Proteome of human iPSCs during NGN2-driven differentiation into glia-free excitatory neurons, day 0 to day 40 (rows 1–249 of 2242)

Human induced pluripotent stem cells were converted into excitatory cortical-like neurons by lentiviral, doxycycline-inducible expression of the transcription factor NGN2, followed by puromycin selection. The neurons were grown without supporting glia on poly-lysine and laminin, with the glia-derived growth factors GDNF and CNTF added and low-dose AraC to suppress dividing progenitors. Whole-cell lysates were taken from undifferentiated stem cells (day 0) and at intervals up to 40 days of differentiation, the window in which these neurons form excitatory synapses and become spontaneously active. This time course served as the baseline for a study of a human-specific microRNA, miR-1229-3p, during synapse development.

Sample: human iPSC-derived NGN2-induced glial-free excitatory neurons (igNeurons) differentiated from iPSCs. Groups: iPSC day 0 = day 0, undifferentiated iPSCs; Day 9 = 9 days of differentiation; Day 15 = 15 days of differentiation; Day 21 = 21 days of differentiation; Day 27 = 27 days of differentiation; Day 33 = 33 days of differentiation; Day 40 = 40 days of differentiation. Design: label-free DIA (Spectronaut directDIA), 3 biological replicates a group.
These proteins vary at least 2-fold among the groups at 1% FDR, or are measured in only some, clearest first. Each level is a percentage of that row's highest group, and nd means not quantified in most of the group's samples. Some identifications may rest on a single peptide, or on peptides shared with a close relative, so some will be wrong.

Gene	iPSC day 0	Day 9	Day 15	Day 21	Day 27	Day 33	Day 40
PRPH	<1	22	42	60	75	80	100
PLPPR3	<1	31	70	81	89	91	100
CNTN1	<1	27	39	49	62	82	100
EDIL3	<1	37	66	81	85	97	100
INA	<1	47	87	100	95	87	91
TAGLN3	<1	100	88	70	48	38	32
MTCL3	<1	57	84	83	95	98	100
SYP	<1	27	40	51	65	80	100
DCLK1	1	67	96	100	100	91	84
RBM47	100	<1	nd	nd	nd	nd	nd
NCAM1	<1	58	88	100	93	95	85
SYN1	1	16	29	42	64	73	100
CPE	<1	98	100	61	42	46	45
ENO2	2	43	66	87	86	92	100
GNAO1	2	39	61	73	85	90	100
EVL	<1	30	50	72	80	92	100
GPC2	<1	64	100	78	70	58	40
TUBB3	2	86	99	92	100	91	84
MAP2	2	70	95	100	93	88	95
STXBP1	2	30	46	58	77	83	100
SERPINH1	100	19	5	2	<1	1	<1
GPSM1	2	78	83	84	100	98	96
DCX	<1	69	99	100	88	75	64
SYNGR3	1	33	38	46	58	80	100
EPB41L3	1	27	43	52	68	79	100
VGF	<1	70	80	88	100	73	75
GNAI1	1	25	44	54	77	87	100
SYN3	2	32	49	60	84	87	100
ATP1A3	<1	36	55	64	78	87	100
TUBB4A	3	37	65	77	85	91	100
SCRN1	3	80	100	95	91	88	91
CADPS	2	55	76	78	86	93	100
NEGR1	<1	30	90	100	89	85	78
GAP43	<1	44	69	82	76	100	91
MAP6	2	12	26	39	54	79	100
CRMP1	3	55	89	93	94	100	91
NNT	4	51	70	74	77	87	100
MAPRE3	2	24	40	54	73	83	100
SYT1	2	54	83	85	80	87	100
WDR47	<1	59	79	87	100	99	100
NEFM	<1	66	100	96	84	82	72
ATAT1	3	65	99	100	99	92	82
ATP2B4	2	3	13	29	48	77	100
CORO1A	4	56	90	95	94	100	99
SYN2	2	6	15	42	71	94	100
ATP6V0A1	4	39	50	63	75	84	100
SYT7	1	56	70	86	95	93	100
HSPA12A	2	21	53	73	89	96	100
GPM6A	1	26	50	71	80	89	100
L1CAM	<1	41	60	82	86	100	98
CAD	100	11	8	5	5	4	4
CADM1	3	79	100	93	75	79	78
CLTB	5	50	58	67	84	92	100
PPM1E	3	71	100	94	94	91	100
RAB6B	2	70	86	98	100	95	94
RTN1	<1	66	60	81	86	100	96
PGAP1	2	47	61	65	80	84	100
ATP1B1	3	27	45	56	72	87	100
GPRIN1	1	40	70	84	88	95	100
PPP3CC	3	35	62	83	95	94	100
CEND1	1	30	32	47	49	97	100
NSF	6	34	56	66	80	86	100
CAMK2D	5	10	31	53	70	86	100
SLC25A12	4	18	36	53	65	84	100
HSPA4L	5	29	33	41	60	74	100
SNAP91	1	28	50	61	75	85	100
PHGDH	100	26	14	8	4	3	3
PSAT1	100	17	12	8	7	6	5
DNAJC5	2	26	59	85	82	84	100
NIPSNAP3A	3	24	33	42	63	74	100
CLCN6	4	45	62	83	83	93	100
MYO5A	1	65	68	96	100	97	92
DPYSL5	5	82	94	100	88	86	82
MAP1B	5	71	94	95	97	100	94
RBP1	2	55	59	84	100	89	95
LIN28A	100	54	39	21	9	4	4
ITFG1	4	51	83	100	95	96	98
NECAB2	3	73	100	91	73	64	63
MCAM	1	4	9	23	43	70	100
TRIM2	6	54	85	91	99	100	97
HAGH	5	68	78	94	95	93	100
PTBP1	100	18	8	4	3	3	7
TUBB1	6	47	74	85	94	100	97
DDAH1	4	38	63	80	96	100	96
ATP2B1	4	44	50	59	72	79	100
GDI1	6	74	96	100	88	89	88
SNAP25	<1	15	21	38	61	81	100
KIF5C	6	100	99	93	81	69	68
AK1	7	58	79	85	90	100	95
FUCA1	7	38	69	79	84	87	100
STX1B	3	28	56	82	86	93	100
KPNA2	100	8	6	5	6	4	4
RUFY3	3	85	81	84	93	100	92
IGSF3	6	70	94	96	100	92	80
MAP1A	5	61	50	62	72	82	100
GNB1	7	44	71	79	79	87	100
RAB3C	2	23	42	56	70	83	100
S100A11	100	44	12	7	2	1	<1
ATP6V1B2	9	38	58	67	80	88	100
SEPTIN3	5	62	84	85	95	93	100
KIF5A	5	51	79	95	100	90	95
SLC25A4	7	21	34	46	63	85	100
RAB3A	4	55	99	78	80	100	98
ATP6V1A	9	40	57	71	85	93	100
DUT	100	7	8	10	11	12	14
CTSB	7	49	56	63	72	87	100
PRKAR2A	9	46	73	84	93	93	100
ACYP1	5	38	67	74	87	89	100
ANP32E	100	37	8	5	4	3	3
PRAF2	4	62	65	91	86	96	100
PTPRS	7	79	100	99	79	81	93
NAGK	11	85	95	92	96	93	100
SV2A	7	50	73	77	81	93	100
BPHL	10	66	75	81	91	95	100
STX7	9	66	74	100	87	93	76
PDLIM1	100	2	6	7	8	14	15
KATNAL1	8	70	99	91	100	97	98
PDXP	9	69	88	100	97	89	87
MSH6	100	10	8	8	6	6	6
ALDH5A1	1	4	20	33	49	73	100
EPHB2	4	77	99	100	94	95	89
TMEM65	4	10	15	34	57	79	100
DPYSL2	10	57	93	94	100	99	94
CLASP2	9	70	87	90	94	93	100
MCM7	100	7	7	2	6	6	nd
TP53I11	3	100	42	32	35	40	36
CAMKV	7	47	51	49	61	75	100
UGDH	100	30	23	16	11	8	6
APBB1	5	23	38	53	68	68	100
RCC2	100	8	4	3	2	2	2
RAP1GDS1	9	61	65	80	92	100	99
PRKCE	<1	53	94	100	99	98	91
HINT3	10	53	68	81	90	94	100
NCAM2	2	6	31	54	71	78	100
MCM3	100	4	1	1	<1	nd	<1
HOOK3	7	87	95	100	100	96	90
SCG3	2	100	73	48	35	35	26
OXCT1	8	24	38	49	57	76	100
KBTBD11	3	28	46	54	71	82	100
ALCAM	6	64	84	88	87	96	100
PCNA	100	4	2	2	4	3	4
BTBD17	3	100	35	23	11	13	5
RAB2B	4	62	87	100	100	83	86
SESTD1	8	65	83	91	100	90	83
MARK1	5	27	46	60	80	77	100
TRIM3	7	77	98	96	100	94	93
FGF2	100	14	9	6	2	8	10
FLNA	100	4	2	1	2	4	1
CD200	7	61	88	100	90	97	83
MADD	3	34	44	64	68	85	100
SCARB2	7	80	96	100	83	60	50
NECAP1	9	53	75	82	91	95	100
BCS1L	3	60	70	72	93	83	100
BIN1	10	32	44	56	73	85	100
BASP1	4	40	60	88	62	100	100
GNAQ	8	33	59	80	76	100	97
ASAH1	9	45	68	86	92	95	100
NAXD	6	45	72	88	99	90	100
MTHFD1	100	20	17	13	12	11	9
GNB2	11	38	65	72	76	87	100
PARP1	100	23	14	10	9	6	7
ZC2HC1A	4	61	89	85	93	100	97
CRABP1	5	100	63	25	10	5	5
RRP12	100	20	11	9	10	7	6
FLNC	5	100	66	28	8	6	5
CFL2	9	69	73	89	89	100	97
KLC1	10	100	99	88	76	72	65
TCEA1	100	33	19	13	11	6	6
SLC7A3	100	7	1	nd	nd	nd	nd
MSH2	100	11	10	8	8	7	7
CORO1C	12	67	100	99	95	84	74
SEPTIN10	6	36	58	80	100	nd	84
LY6H	nd	3	19	43	59	78	100
WASF3	11	26	47	57	72	85	100
LIN7A	5	63	62	70	75	93	100
GABRA3	7	21	75	100	95	100	100
HPCAL4	4	6	15	40	63	78	100
ANK2	3	30	41	54	80	91	100
HK1	9	36	52	62	77	85	100
VWA5A	9	29	59	84	92	98	100
EML2	<1	13	21	26	41	79	100
KHDRBS3	5	59	100	84	80	76	58
PFN2	14	73	88	100	100	98	91
CAMSAP2	8	51	83	90	99	97	100
IDH3A	14	17	23	31	44	67	100
DPYSL4	8	55	83	79	96	84	100
VPS26B	10	51	80	87	92	88	100
MAT2A	100	19	15	14	12	12	12
SUCLA2	15	37	51	56	71	85	100
NAP1L1	100	21	17	15	14	11	10
LIMA1	100	78	42	12	18	3	nd
MCM5	100	4	<1	nd	3	nd	nd
FAHD1	9	40	44	59	80	82	100
MYO18A	7	80	100	89	85	69	69
VDAC3	14	34	49	59	71	86	100
NOC2L	100	16	10	8	7	4	6
RRM1	100	15	7	9	10	7	6
SERPINB9	7	70	80	94	100	93	92
PTGFRN	10	63	74	69	69	81	100
FN3K	6	37	67	70	80	77	100
NEDD4L	10	60	90	100	83	70	64
CKMT1A	11	17	26	36	55	78	100
DES	6	24	40	53	64	91	100
CYFIP2	12	47	76	79	91	91	100
TRIM46	9	45	87	97	100	92	86
PRNP	7	40	60	86	82	100	81
AAK1	9	40	56	77	83	83	100
PYGB	11	100	92	94	90	84	76
ASNS	100	21	18	24	23	15	12
SEPTIN6	8	57	91	97	97	92	100
ATP8A1	3	66	91	100	83	78	69
KIF21A	11	56	87	96	100	97	91
PLXNA1	10	50	68	88	92	98	100
CDH2	8	85	100	98	81	78	68
DDAH2	11	93	100	82	75	71	63
GSDME	7	38	59	73	100	86	83
PCSK1N	8	100	62	51	21	26	12
ATP6V1H	12	46	57	69	73	90	100
UGP2	100	18	18	15	14	13	12
CASK	13	59	69	80	84	84	100
PAICS	100	35	26	20	16	14	14
IPO4	100	16	11	6	5	6	6
STX12	6	42	52	79	82	100	93
ACO2	15	44	57	63	73	81	100
CACNA2D1	9	88	100	97	93	87	84
FSCN1	15	84	100	94	86	81	80
IMPA1	17	75	86	96	100	92	93
CLIP2	7	58	86	85	89	83	100
FASN	100	14	12	13	14	14	13
HSPB1	100	8	9	9	10	15	21
RPL34	100	21	15	14	13	11	9
AP2A2	15	72	90	91	93	92	100
SFXN3	nd	11	39	57	74	84	100
GNA11	12	26	44	62	72	88	100
TBC1D24	8	76	100	89	77	87	75
MCMBP	100	6	8	8	7	nd	2
MYBBP1A	100	24	15	12	11	9	8
IRF3	100	20	16	8	4	nd	nd
MYO6	20	100	41	11	2	1	nd
TMED8	11	41	87	100	94	88	91
DDX5	100	38	33	26	22	16	13
PMM1	9	29	44	61	71	91	100
GLS	10	38	44	53	68	84	100
RAB39B	8	40	44	55	73	77	100
MROH1	6	29	40	53	78	88	100
UMPS	100	37	30	22	19	14	12
ROGDI	10	39	64	77	78	89	100
SLC25A22	15	43	48	63	73	81	100
CDK5	15	57	70	80	90	96	100

Presynaptic and axonal proteins such as synaptophysin, synapsin-1, syntaxin-binding protein 1 and peripherin climb steadily to their highest level at day 40. Other neuronal proteins behave differently: transgelin-3 peaks at day 9, carboxypeptidase E at day 15 and doublecortin at day 21, each declining afterwards as the neurons mature. The collagen chaperone serpin H1 is highest in the stem cells and falls sharply once differentiation starts. The three replicates at each time point are separate differentiations of a single iPSC line from one donor, not samples from different individuals.